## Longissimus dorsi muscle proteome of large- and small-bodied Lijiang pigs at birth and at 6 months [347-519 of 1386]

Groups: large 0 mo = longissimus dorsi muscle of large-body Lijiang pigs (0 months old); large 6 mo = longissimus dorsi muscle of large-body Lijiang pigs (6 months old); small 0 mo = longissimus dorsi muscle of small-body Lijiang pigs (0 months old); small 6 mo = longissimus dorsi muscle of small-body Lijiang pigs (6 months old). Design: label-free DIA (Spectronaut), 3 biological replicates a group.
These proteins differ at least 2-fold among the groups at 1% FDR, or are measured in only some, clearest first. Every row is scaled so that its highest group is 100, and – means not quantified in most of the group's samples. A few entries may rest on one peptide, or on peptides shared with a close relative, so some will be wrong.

SAE1 SUMO1 activating enzyme subunit 1 [ENSSSCP00000063262.1] — large 0 mo = 100, large 6 mo = 31, small 0 mo = 75, small 6 mo = 32
PTPMT1 protein tyrosine phosphatase mitochondrial 1 [ENSSSCP00000014054.3] — large 0 mo = 100, large 6 mo = 24, small 0 mo = 95, small 6 mo = 23
YWHAH tyrosine 3-monooxygenase/tryptophan 5-monooxygenase activation protein eta [ENSSSCP00000010705.3] — large 0 mo = 100, large 6 mo = 34, small 0 mo = 81, small 6 mo = 32
SELENOT selenoprotein T [ENSSSCP00000080316.1] — large 0 mo = 34, large 6 mo = 100, small 0 mo = 30, small 6 mo = 100
TRIM28 tripartite motif containing 28 [ENSSSCP00000057601.2] — large 0 mo = 100, large 6 mo = 32, small 0 mo = 80, small 6 mo = 34
HIKESHI heat shock protein nuclear import factor hikeshi [ENSSSCP00000025601.2] — large 0 mo = 27, large 6 mo = 100, small 0 mo = 27, small 6 mo = 96
PCOLCE procollagen C-endopeptidase enhancer [ENSSSCP00000022434.1] — large 0 mo = 77, large 6 mo = 38, small 0 mo = 100, small 6 mo = 8
ENSSSCP00000007850.3 — large 0 mo = 30, large 6 mo = 86, small 0 mo = 42, small 6 mo = 100
ENSSSCP00000006060.5 — large 0 mo = 100, large 6 mo = 28, small 0 mo = 78, small 6 mo = 30
PPP1R27 protein phosphatase 1 regulatory subunit 27 [ENSSSCP00000031381.1] — large 0 mo = 18, large 6 mo = 52, small 0 mo = 29, small 6 mo = 100
DMAC2L distal membrane arm assembly component 2 like [ENSSSCP00000034229.1] — large 0 mo = 58, large 6 mo = 30, small 0 mo = 100, small 6 mo = 32
EIF4A3 Eukaryotic initiation factor 4A-III [A6M931] — large 0 mo = 100, large 6 mo = 34, small 0 mo = 87, small 6 mo = 44
GAPDHS glyceraldehyde-3-phosphate dehydrogenase, spermatogenic [ENSSSCP00000003110.5] — large 0 mo = –, large 6 mo = 100, small 0 mo = 14, small 6 mo = 55
GPX3 glutathione peroxidase 3 [ENSSSCP00000043711.2] — large 0 mo = 24, large 6 mo = 100, small 0 mo = 21, small 6 mo = 81
BCAT1 branched chain amino acid transaminase 1 [ENSSSCP00000043122.1] — large 0 mo = 81, large 6 mo = 15, small 0 mo = 100, small 6 mo = –
MCAM melanoma cell adhesion molecule [ENSSSCP00000016039.4] — large 0 mo = 100, large 6 mo = 40, small 0 mo = 78, small 6 mo = 30
ENSSSCP00000030558.3 — large 0 mo = –, large 6 mo = 17, small 0 mo = 17, small 6 mo = 100
ENSSSCP00000060053.2 — large 0 mo = 19, large 6 mo = 78, small 0 mo = 17, small 6 mo = 100
AFP Alpha-fetoprotein [Q8MJ76] — large 0 mo = 100, large 6 mo = 14, small 0 mo = 61, small 6 mo = 17
SAR1B secretion associated Ras related GTPase 1B [ENSSSCP00000015216.3] — large 0 mo = 30, large 6 mo = 100, small 0 mo = 29, small 6 mo = 67
DDAH2 dimethylarginine dimethylaminohydrolase 2 [ENSSSCP00000033314.1] — large 0 mo = 100, large 6 mo = 38, small 0 mo = 82, small 6 mo = 29
TF transferrin [ENSSSCP00000071635.2] — large 0 mo = 18, large 6 mo = 100, small 0 mo = 27, small 6 mo = 55
CD81 CD81 molecule [ENSSSCP00000034876.2] — large 0 mo = 100, large 6 mo = 30, small 0 mo = 64, small 6 mo = 20
NEK7 NIMA related kinase 7 [ENSSSCP00000054814.3] — large 0 mo = 28, large 6 mo = 84, small 0 mo = 31, small 6 mo = 100
EEF1A2 eukaryotic translation elongation factor 1 alpha 2 [ENSSSCP00000065730.1] — large 0 mo = 31, large 6 mo = 84, small 0 mo = 36, small 6 mo = 100
NPLOC4 NPL4 homolog, ubiquitin recognition factor [ENSSSCP00000020187.3] — large 0 mo = 40, large 6 mo = 74, small 0 mo = 34, small 6 mo = 100
LANCL1 LanC like 1 [ENSSSCP00000036445.1] — large 0 mo = 36, large 6 mo = 74, small 0 mo = 34, small 6 mo = 100
ENSSSCP00000002548.3 — large 0 mo = 71, large 6 mo = 26, small 0 mo = 100, small 6 mo = 26
ACSL6 acyl-CoA synthetase long chain family member 6 [ENSSSCP00000044841.1] — large 0 mo = 74, large 6 mo = 16, small 0 mo = 100, small 6 mo = 32
CD44 CD44 molecule [ENSSSCP00000028901.3] — large 0 mo = 100, large 6 mo = 24, small 0 mo = 57, small 6 mo = 19
DNAJB2 DnaJ heat shock protein family (Hsp40) member B2 [ENSSSCP00000017180.3] — large 0 mo = 31, large 6 mo = 87, small 0 mo = 29, small 6 mo = 100
TMCO1 transmembrane and coiled-coil domains 1 [ENSSSCP00000077777.1] — large 0 mo = 55, large 6 mo = 100, small 0 mo = 28, small 6 mo = 59
TMEM177 transmembrane protein 177 [ENSSSCP00000039779.1] — large 0 mo = 57, large 6 mo = 19, small 0 mo = 100, small 6 mo = 34
ENSSSCP00000032339.1 — large 0 mo = 32, large 6 mo = 78, small 0 mo = 32, small 6 mo = 100
ART3 ADP-ribosyltransferase 3 (inactive) [ENSSSCP00000028645.2] — large 0 mo = 84, large 6 mo = 19, small 0 mo = 100, small 6 mo = 71
NONO non-POU domain containing octamer binding [ENSSSCP00000027184.2] — large 0 mo = 100, large 6 mo = 33, small 0 mo = 79, small 6 mo = 35
PABPC1 poly(A) binding protein cytoplasmic 1 [ENSSSCP00000037095.3] — large 0 mo = 100, large 6 mo = 31, small 0 mo = 89, small 6 mo = 37
DNPEP aspartyl aminopeptidase [ENSSSCP00000039878.2] — large 0 mo = 29, large 6 mo = 68, small 0 mo = 40, small 6 mo = 100
TXNL4A thioredoxin like 4A [ENSSSCP00000037560.1] — large 0 mo = 32, large 6 mo = 82, small 0 mo = 28, small 6 mo = 100
LMOD3 leiomodin 3 [ENSSSCP00000047814.2] — large 0 mo = 28, large 6 mo = 79, small 0 mo = 39, small 6 mo = 100
ENSSSCP00000030653.3 RBMX like 1 — large 0 mo = 100, large 6 mo = 21, small 0 mo = 89, small 6 mo = 38
TUBA1A tubulin alpha 1a [ENSSSCP00000053966.2] — large 0 mo = 100, large 6 mo = 27, small 0 mo = 65, small 6 mo = 24
ENSSSCP00000010750.4 — large 0 mo = 10, large 6 mo = 100, small 0 mo = 49, small 6 mo = 97
HNRNPH3 heteroous nuclear ribonucleoprotein H3 [ENSSSCP00000022892.4] — large 0 mo = 100, large 6 mo = 35, small 0 mo = 92, small 6 mo = 35
MYL3 myosin light chain 3 [ENSSSCP00000012076.4] — large 0 mo = 19, large 6 mo = 92, small 0 mo = 45, small 6 mo = 100
TRIM72 tripartite motif containing 72 [ENSSSCP00000063199.1] — large 0 mo = 29, large 6 mo = 100, small 0 mo = 33, small 6 mo = 83
TUBB6 tubulin beta 6 class V [ENSSSCP00000051906.1] — large 0 mo = 100, large 6 mo = 39, small 0 mo = 50, small 6 mo = 27
PDLIM4 PDZ and LIM domain 4 [ENSSSCP00000015185.3] — large 0 mo = 95, large 6 mo = 43, small 0 mo = 100, small 6 mo = 29
RPL3 Large ribosomal subunit protein uL3 [Q29293] — large 0 mo = 100, large 6 mo = 33, small 0 mo = 87, small 6 mo = 25
NT5DC1 5'-nucleotidase domain containing 1 [ENSSSCP00000029731.1] — large 0 mo = 29, large 6 mo = 85, small 0 mo = 38, small 6 mo = 100
SBDS SBDS ribosome maturation factor [ENSSSCP00000008258.2] — large 0 mo = 31, large 6 mo = 84, small 0 mo = 37, small 6 mo = 100
RPS6KA5 ribosomal protein S6 kinase A5 [ENSSSCP00000026527.2] — large 0 mo = 76, large 6 mo = 17, small 0 mo = 100, small 6 mo = 27
UBL5 ubiquitin like 5 [ENSSSCP00000022340.1] — large 0 mo = 33, large 6 mo = 100, small 0 mo = 31, small 6 mo = 96
DDHD2 DDHD domain containing 2 [ENSSSCP00000016764.2] — large 0 mo = 30, large 6 mo = 100, small 0 mo = 28, small 6 mo = 90
ENSSSCP00000039420.2 methyltransferase like 7A — large 0 mo = 24, large 6 mo = 68, small 0 mo = 30, small 6 mo = 100
PCYOX1 prenylcysteine oxidase 1 [ENSSSCP00000020667.3] — large 0 mo = 27, large 6 mo = 100, small 0 mo = 29, small 6 mo = 78
CRYZ crystallin zeta [ENSSSCP00000040428.1] — large 0 mo = 31, large 6 mo = 91, small 0 mo = 38, small 6 mo = 100
TOMM7 Mitochondrial import receptor subunit TOM7 homolog [A1XQS2] — large 0 mo = 68, large 6 mo = 24, small 0 mo = 100, small 6 mo = 20
ENSSSCP00000074830.1 — large 0 mo = 9, large 6 mo = 88, small 0 mo = 26, small 6 mo = 100
CRELD1 cysteine rich with EGF like domains 1 [ENSSSCP00000012319.4] — large 0 mo = 34, large 6 mo = 100, small 0 mo = 30, small 6 mo = 70
SRSF1 Serine/arginine-rich splicing factor 1 [Q3YLA6] — large 0 mo = 100, large 6 mo = 31, small 0 mo = 83, small 6 mo = 42
VKORC1 vitamin K epoxide reductase complex subunit 1 [ENSSSCP00000079381.1] — large 0 mo = 100, large 6 mo = 29, small 0 mo = 58, small 6 mo = 24
GPX7 glutathione peroxidase 7 [ENSSSCP00000037921.1] — large 0 mo = 100, large 6 mo = 39, small 0 mo = 72, small 6 mo = 20
CUTA cutA divalent cation tolerance homolog [ENSSSCP00000001641.3] — large 0 mo = 27, large 6 mo = 73, small 0 mo = 31, small 6 mo = 100
MYO6 myosin VI [ENSSSCP00000004831.3] — large 0 mo = 42, large 6 mo = 85, small 0 mo = 30, small 6 mo = 100
MTM1 myotubularin 1 [ENSSSCP00000034103.1] — large 0 mo = 35, large 6 mo = 85, small 0 mo = 35, small 6 mo = 100
RFTN1 raftlin, lipid raft linker 1 [ENSSSCP00000011948.3] — large 0 mo = 100, large 6 mo = 40, small 0 mo = 85, small 6 mo = 28
CLIP1 CAP-Gly domain containing linker protein 1 [ENSSSCP00000042678.3] — large 0 mo = 33, large 6 mo = 100, small 0 mo = 41, small 6 mo = 94
FCRL6 Fc receptor like 6 [ENSSSCP00000079515.1] — large 0 mo = 22, large 6 mo = 100, small 0 mo = 31, small 6 mo = 80
PRXL2B Prostamide/prostaglandin F synthase [A9CQL8] — large 0 mo = 100, large 6 mo = 44, small 0 mo = 86, small 6 mo = 26
CPSF4 cleavage and polyadenylation specific factor 4 [ENSSSCP00000021784.3] — large 0 mo = 100, large 6 mo = 24, small 0 mo = 72, small 6 mo = 35
CTSD cathepsin D [ENSSSCP00000036066.3] — large 0 mo = 31, large 6 mo = 56, small 0 mo = 29, small 6 mo = 100
ENSSSCP00000031744.1 — large 0 mo = 30, large 6 mo = 83, small 0 mo = 42, small 6 mo = 100
NFIB nuclear factor I B [ENSSSCP00000039063.2] — large 0 mo = 100, large 6 mo = 33, small 0 mo = 89, small 6 mo = 35
SUCLG2 succinate-CoA ligase GDP-forming subunit beta [ENSSSCP00000053375.2] — large 0 mo = 63, large 6 mo = 35, small 0 mo = 100, small 6 mo = 30
MYLK2 myosin light chain kinase 2 [ENSSSCP00000007699.3] — large 0 mo = 32, large 6 mo = 96, small 0 mo = 40, small 6 mo = 100
SNRPD2 small nuclear ribonucleoprotein D2 polypeptide [ENSSSCP00000069224.1] — large 0 mo = 100, large 6 mo = 40, small 0 mo = 88, small 6 mo = 30
BCLAF1 BCL2 associated transcription factor 1 [ENSSSCP00000031739.2] — large 0 mo = 100, large 6 mo = 35, small 0 mo = 85, small 6 mo = 32
UBE2D4 ubiquitin conjugating enzyme E2 D4 (putative) [ENSSSCP00000017712.4] — large 0 mo = 26, large 6 mo = 99, small 0 mo = 26, small 6 mo = 100
UCP2 uncoupling protein 2 [ENSSSCP00000015752.4] — large 0 mo = 10, large 6 mo = –, small 0 mo = 24, small 6 mo = 100
ENSSSCP00000078835.1 — large 0 mo = 100, large 6 mo = 27, small 0 mo = 75, small 6 mo = 42
DPYSL2 dihydropyrimidinase like 2 [ENSSSCP00000010316.5] — large 0 mo = 100, large 6 mo = 40, small 0 mo = 79, small 6 mo = 28
PLP2 [ENSSSCP00000013083.2] — large 0 mo = 100, large 6 mo = 32, small 0 mo = 98, small 6 mo = 46
PGLYRP1 peptidoglycan recognition protein 1 [ENSSSCP00000031294.1] — large 0 mo = 35, large 6 mo = –, small 0 mo = 100, small 6 mo = 18
TAP1 transporter 1, ATP binding cassette subfamily B member [ENSSSCP00000001588.2] — large 0 mo = 24, large 6 mo = 78, small 0 mo = 22, small 6 mo = 100
PSMB2 proteasome 20S subunit beta 2 [ENSSSCP00000066215.1] — large 0 mo = 35, large 6 mo = 86, small 0 mo = 31, small 6 mo = 100
ENSSSCP00000010300.5 — large 0 mo = 89, large 6 mo = 21, small 0 mo = 100, small 6 mo = 35
ENSSSCP00000007308.3 — large 0 mo = 15, large 6 mo = 100, small 0 mo = 14, small 6 mo = 26
ERH ERH mRNA splicing and mitosis factor [ENSSSCP00000002505.2] — large 0 mo = 100, large 6 mo = 34, small 0 mo = 100, small 6 mo = 38
NMD3 NMD3 ribosome export adaptor [ENSSSCP00000022048.4] — large 0 mo = 18, large 6 mo = 100, small 0 mo = 48, small 6 mo = 77
THBS1 thrombospondin 1 [ENSSSCP00000005158.2] — large 0 mo = 100, large 6 mo = 16, small 0 mo = 99, small 6 mo = 19
JSRP1 junctional sarcoplasmic reticulum protein 1 [ENSSSCP00000056852.1] — large 0 mo = 30, large 6 mo = 80, small 0 mo = 43, small 6 mo = 100
RRAD RRAD, Ras related glycolysis inhibitor and calcium channel regulator [ENSSSCP00000054338.1] — large 0 mo = 25, large 6 mo = 100, small 0 mo = 30, small 6 mo = 74
NCL nucleolin [ENSSSCP00000017242.4] — large 0 mo = 100, large 6 mo = 31, small 0 mo = 91, small 6 mo = 47
PLD3 phospholipase D family member 3 [ENSSSCP00000035402.2] — large 0 mo = 100, large 6 mo = 31, small 0 mo = 75, small 6 mo = 30
LSM5 LSM5 homolog, U6 small nuclear RNA and mRNA degradation associated [ENSSSCP00000025145.1] — large 0 mo = 26, large 6 mo = 92, small 0 mo = 27, small 6 mo = 100
MAP2K4 mitogen-activated protein kinase kinase 4 [ENSSSCP00000019092.3] — large 0 mo = 35, large 6 mo = 84, small 0 mo = 38, small 6 mo = 100
HNRNPA1 heteroous nuclear ribonucleoprotein A1 [ENSSSCP00000000304.3] — large 0 mo = 100, large 6 mo = 32, small 0 mo = 76, small 6 mo = 33
ENSSSCP00000061845.1 — large 0 mo = 23, large 6 mo = 100, small 0 mo = 30, small 6 mo = 52
ATL2 atlastin GTPase 2 [ENSSSCP00000032618.1] — large 0 mo = 32, large 6 mo = 100, small 0 mo = 38, small 6 mo = 86
PIN4 peptidylprolyl cis/trans isomerase, NIMA-interacting 4 [ENSSSCP00000061031.1] — large 0 mo = 20, large 6 mo = 48, small 0 mo = 19, small 6 mo = 100
CCDC25 coiled-coil domain containing 25 [ENSSSCP00000036620.1] — large 0 mo = 32, large 6 mo = 77, small 0 mo = 30, small 6 mo = 100
CSTF3 cleavage stimulation factor subunit 3 [ENSSSCP00000058534.2] — large 0 mo = 100, large 6 mo = 34, small 0 mo = 70, small 6 mo = 29
TMEM65 transmembrane protein 65 [ENSSSCP00000037683.1] — large 0 mo = 44, large 6 mo = 25, small 0 mo = 100, small 6 mo = 24
GADL1 glutamate decarboxylase like 1 [ENSSSCP00000036503.2] — large 0 mo = 27, large 6 mo = 100, small 0 mo = 45, small 6 mo = –
KCTD12 potassium channel tetramerization domain containing 12 [ENSSSCP00000080633.1] — large 0 mo = 100, large 6 mo = 30, small 0 mo = 99, small 6 mo = 26
TNNT1 troponin T1, slow skeletal type [ENSSSCP00000026745.2] — large 0 mo = 24, large 6 mo = 96, small 0 mo = 41, small 6 mo = 100
ENSSSCP00000031221.1 — large 0 mo = 31, large 6 mo = 100, small 0 mo = 42, small 6 mo = 97
ARMT1 acidic residue methyltransferase 1 [ENSSSCP00000004417.3] — large 0 mo = 32, large 6 mo = 93, small 0 mo = 31, small 6 mo = 100
GOLIM4 golgi integral membrane protein 4 [ENSSSCP00000044855.2] — large 0 mo = 46, large 6 mo = –, small 0 mo = 100, small 6 mo = 18
SESN1 sestrin 1 [ENSSSCP00000048401.2] — large 0 mo = 28, large 6 mo = 56, small 0 mo = 25, small 6 mo = 100
GCLM glutamate-cysteine ligase modifier subunit [ENSSSCP00000040673.1] — large 0 mo = 43, large 6 mo = 90, small 0 mo = 31, small 6 mo = 100
FGG fibrinogen gamma chain [ENSSSCP00000009603.4] — large 0 mo = 26, large 6 mo = 100, small 0 mo = 31, small 6 mo = 92
ENSSSCP00000074945.1 — large 0 mo = 100, large 6 mo = 14, small 0 mo = 74, small 6 mo = 23
CLYBL citramalyl-CoA lyase [ENSSSCP00000041149.1] — large 0 mo = 54, large 6 mo = 29, small 0 mo = 100, small 6 mo = 46
ENSSSCP00000008486.4 — large 0 mo = 95, large 6 mo = 20, small 0 mo = 100, small 6 mo = 46
HOXD1 homeobox D1 [ENSSSCP00000016938.2] — large 0 mo = –, large 6 mo = 100, small 0 mo = 16, small 6 mo = 78
TMSB10 Thymosin beta-10 [P21753] — large 0 mo = 100, large 6 mo = 55, small 0 mo = 63, small 6 mo = 31
ATP1B4 Protein ATP1B4 [Q9BDK6] — large 0 mo = 99, large 6 mo = 28, small 0 mo = 100, small 6 mo = 26
DNAJC7 DnaJ heat shock protein family (Hsp40) member C7 [ENSSSCP00000018458.5] — large 0 mo = 25, large 6 mo = 100, small 0 mo = 31, small 6 mo = 60
ASPH aspartate beta-hydroxylase [ENSSSCP00000069242.2] — large 0 mo = 26, large 6 mo = 78, small 0 mo = 34, small 6 mo = 100
LMF1 lipase maturation factor 1 [ENSSSCP00000034329.3] — large 0 mo = 26, large 6 mo = 100, small 0 mo = 29, small 6 mo = 87
WDR77 WD repeat domain 77 [ENSSSCP00000034985.1] — large 0 mo = 34, large 6 mo = 80, small 0 mo = 40, small 6 mo = 100
PRPH peripherin [ENSSSCP00000000206.3] — large 0 mo = 87, large 6 mo = 27, small 0 mo = 100, small 6 mo = 37
DUSP29 dual specificity phosphatase 29 [ENSSSCP00000031343.1] — large 0 mo = 20, large 6 mo = 100, small 0 mo = 25, small 6 mo = 84
DDX49 DEAD-box helicase 49 [ENSSSCP00000025030.3] — large 0 mo = 100, large 6 mo = 29, small 0 mo = 65, small 6 mo = –
H1-3 H1.3 linker histone, cluster member [ENSSSCP00000065894.1] — large 0 mo = 72, large 6 mo = 16, small 0 mo = 100, small 6 mo = 38
SORD sorbitol dehydrogenase [ENSSSCP00000047058.2] — large 0 mo = 29, large 6 mo = 65, small 0 mo = 45, small 6 mo = 100
ENSSSCP00000031940.3 — large 0 mo = 21, large 6 mo = 100, small 0 mo = 27, small 6 mo = 50
MGST1 Microsomal glutathione S-transferase 1 [P79382] — large 0 mo = 16, large 6 mo = 100, small 0 mo = 18, small 6 mo = 44
PSPC1 paraspeckle component 1 [ENSSSCP00000032237.1] — large 0 mo = 100, large 6 mo = 37, small 0 mo = 91, small 6 mo = 40
SF3A3 splicing factor 3a subunit 3 [ENSSSCP00000003948.2] — large 0 mo = 100, large 6 mo = 34, small 0 mo = 79, small 6 mo = 37
SNRPE small nuclear ribonucleoprotein polypeptide E [ENSSSCP00000022254.1] — large 0 mo = 100, large 6 mo = 39, small 0 mo = 85, small 6 mo = 28
COQ4 coenzyme Q4 [ENSSSCP00000006049.5] — large 0 mo = 58, large 6 mo = 39, small 0 mo = 100, small 6 mo = 17
HNRNPUL1 heteroous nuclear ribonucleoprotein U like 1 [ENSSSCP00000027650.3] — large 0 mo = 100, large 6 mo = 30, small 0 mo = 76, small 6 mo = 42
DERL1 derlin 1 [ENSSSCP00000077956.1] — large 0 mo = 31, large 6 mo = 67, small 0 mo = 34, small 6 mo = 100
ELAVL1 ELAV like RNA binding protein 1 [ENSSSCP00000014443.2] — large 0 mo = 100, large 6 mo = 36, small 0 mo = 80, small 6 mo = 47
ENSSSCP00000057134.1 nipsnap homolog 3A — large 0 mo = 100, large 6 mo = 33, small 0 mo = 61, small 6 mo = 25
MFAP4 microfibril associated protein 4 [ENSSSCP00000041010.3] — large 0 mo = 100, large 6 mo = 16, small 0 mo = 62, small 6 mo = 16
SFPQ splicing factor proline and glutamine rich [ENSSSCP00000038653.1] — large 0 mo = 100, large 6 mo = 31, small 0 mo = 83, small 6 mo = 45
CRYBG3 crystallin beta-gamma domain containing 3 [ENSSSCP00000027941.2] — large 0 mo = 51, large 6 mo = 100, small 0 mo = 60, small 6 mo = 21
ESD S-formylglutathione hydrolase [Q9GJT2] — large 0 mo = 45, large 6 mo = 72, small 0 mo = 36, small 6 mo = 100
FKBP10 FKBP prolyl isomerase 10 [ENSSSCP00000070305.2] — large 0 mo = 100, large 6 mo = 23, small 0 mo = 61, small 6 mo = 15
VIM Vimentin [P02543] — large 0 mo = 100, large 6 mo = 43, small 0 mo = 68, small 6 mo = 28
ABHD11 abhydrolase domain containing 11 [ENSSSCP00000008239.4] — large 0 mo = 46, large 6 mo = 32, small 0 mo = 100, small 6 mo = 30
HP1BP3 heterochromatin protein 1 binding protein 3 [ENSSSCP00000050966.2] — large 0 mo = 70, large 6 mo = 22, small 0 mo = 100, small 6 mo = 30
ENSSSCP00000057380.1 — large 0 mo = 100, large 6 mo = 33, small 0 mo = 98, small 6 mo = 25
ENSSSCP00000000667.2 mago homolog B, exon junction complex subunit — large 0 mo = 100, large 6 mo = 23, small 0 mo = 50, small 6 mo = 32
TMEM186 transmembrane protein 186 [ENSSSCP00000046408.1] — large 0 mo = 27, large 6 mo = 97, small 0 mo = 54, small 6 mo = 100
ENSSSCP00000019598.2 — large 0 mo = 34, large 6 mo = 100, small 0 mo = 51, small 6 mo = 95
TUBA8 tubulin alpha 8 [ENSSSCP00000051534.3] — large 0 mo = 29, large 6 mo = 100, small 0 mo = 38, small 6 mo = 93
HMGCL 3-hydroxy-3-methylglutaryl-CoA lyase [ENSSSCP00000023921.3] — large 0 mo = 96, large 6 mo = 41, small 0 mo = 100, small 6 mo = 30
ENSSSCP00000047593.1 — large 0 mo = –, large 6 mo = 100, small 0 mo = 20, small 6 mo = 79
ALDH1A1 aldehyde dehydrogenase 1 family member A1 [ENSSSCP00000026814.2] — large 0 mo = 33, large 6 mo = 80, small 0 mo = 44, small 6 mo = 100
HIF1AN hypoxia inducible factor 1 subunit alpha inhibitor [ENSSSCP00000051065.3] — large 0 mo = 29, large 6 mo = 100, small 0 mo = 33, small 6 mo = 74
RTCA RNA 3'-terminal phosphate cyclase [ENSSSCP00000007319.3] — large 0 mo = 48, large 6 mo = 71, small 0 mo = 32, small 6 mo = 100
LMNB2 lamin B2 [ENSSSCP00000034799.2] — large 0 mo = 100, large 6 mo = 29, small 0 mo = 90, small 6 mo = 44
PPCDC phosphopantothenoylcysteine decarboxylase [ENSSSCP00000022843.3] — large 0 mo = 34, large 6 mo = 100, small 0 mo = 30, small 6 mo = 74
PGM3 phosphoglucomutase 3 [ENSSSCP00000004806.5] — large 0 mo = 42, large 6 mo = 100, small 0 mo = 35, small 6 mo = 86
NAGA alpha-N-acetylgalactosaminidase [ENSSSCP00000047783.3] — large 0 mo = 100, large 6 mo = 38, small 0 mo = 94, small 6 mo = 30
SPTAN1 spectrin alpha, non-erythrocytic 1 [ENSSSCP00000036441.1] — large 0 mo = 100, large 6 mo = 33, small 0 mo = 91, small 6 mo = 46
SEPTIN2 septin 2 [ENSSSCP00000017344.3] — large 0 mo = 100, large 6 mo = 36, small 0 mo = 78, small 6 mo = 35
S100A1 S100 calcium binding protein A1 [ENSSSCP00000030017.3] — large 0 mo = 17, large 6 mo = 32, small 0 mo = 100, small 6 mo = 60
YBX2 Y-box binding protein 2 [ENSSSCP00000019004.4] — large 0 mo = 20, large 6 mo = 48, small 0 mo = 16, small 6 mo = 100
NKX2-8 NK2 homeobox 8 [ENSSSCP00000002125.3] — large 0 mo = 21, large 6 mo = 62, small 0 mo = 35, small 6 mo = 100
ENSSSCP00000011058.3 — large 0 mo = 100, large 6 mo = 28, small 0 mo = 58, small 6 mo = 19
ZC3HAV1 zinc finger CCCH-type containing, antiviral 1 [ENSSSCP00000036920.1] — large 0 mo = 27, large 6 mo = 57, small 0 mo = 22, small 6 mo = 100
ISYNA1 inositol-3-phosphate synthase 1 [ENSSSCP00000048618.1] — large 0 mo = 100, large 6 mo = 35, small 0 mo = 83, small 6 mo = 29
MRTO4 MRT4 homolog, ribosome maturation factor [ENSSSCP00000038369.1] — large 0 mo = 23, large 6 mo = –, small 0 mo = 32, small 6 mo = 100
PITPNA phosphatidylinositol transfer protein alpha [ENSSSCP00000066751.1] — large 0 mo = 43, large 6 mo = 100, small 0 mo = 37, small 6 mo = 95
MFAP2 microfibril associated protein 2 [ENSSSCP00000003777.2] — large 0 mo = 100, large 6 mo = 26, small 0 mo = 62, small 6 mo = 17
NPEPPS aminopeptidase puromycin sensitive [ENSSSCP00000018561.5] — large 0 mo = 43, large 6 mo = 76, small 0 mo = 36, small 6 mo = 100
FGB fibrinogen beta chain [ENSSSCP00000019502.3] — large 0 mo = 27, large 6 mo = 100, small 0 mo = 30, small 6 mo = 88